Leaf metabolites of wild-type and MIPS-overexpressing rice (Oryza sativa cv. Kitaake) 6 and 12 hours after transfer to salt-free medium

Fourth leaves were taken from 8-day-old rice plants, either wild type or plants that constitutively overexpress the rice myo-inositol 3-phosphate synthase gene RINO1. MIPS converts glucose-6-phosphate into myo-inositol 3-phosphate, the first committed step in making myo-inositol, a precursor of cell-wall sugars, phosphoinositides and compatible solutes. These plants were moved to nutrient solution without added NaCl and sampled 6 and 12 hours later, so they are the unstressed controls of a salt-tolerance study. Metabolites were measured by GC-TOF-MS after trimethylsilyl derivatization.

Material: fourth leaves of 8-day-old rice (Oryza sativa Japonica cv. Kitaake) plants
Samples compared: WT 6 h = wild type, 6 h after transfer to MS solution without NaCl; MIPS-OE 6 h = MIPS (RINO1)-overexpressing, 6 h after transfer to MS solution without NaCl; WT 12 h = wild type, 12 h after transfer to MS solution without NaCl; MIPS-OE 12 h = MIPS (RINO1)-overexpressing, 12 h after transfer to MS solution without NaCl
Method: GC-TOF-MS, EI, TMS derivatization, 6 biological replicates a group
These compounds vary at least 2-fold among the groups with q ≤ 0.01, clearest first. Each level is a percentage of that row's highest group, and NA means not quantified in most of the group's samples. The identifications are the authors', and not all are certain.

| name | WT 6 h | MIPS-OE 6 h | WT 12 h | MIPS-OE 12 h |
| --- | --- | --- | --- | --- |
| myo-Inositol | 36 | 90 | 51 | 100 |
| Galacturonic acid | 100 | 59 | 8 | 38 |
| Quinic acid | 48 | 100 | 27 | 48 |
| Octacosanoic acid | 100 | 67 | 60 | 37 |
| Gluconic acid | 48 | 100 | 43 | 87 |
| Serotonin | 36 | 64 | 55 | 100 |
| Citric acid | 39 | 76 | 56 | 100 |
| Pipecolic acid | 41 | 47 | 63 | 100 |
| 1,3-Diaminopropane | 49 | 64 | 100 | 94 |

myo-Inositol is higher in the overexpressing plants than in wild type at both times, as expected when its biosynthetic enzyme is overexpressed. Citric and gluconic acids follow the same genotype pattern, in line with broader activation of central metabolism. The transgenic plants may come from a single line, so part of the difference could reflect the insertion rather than MIPS activity.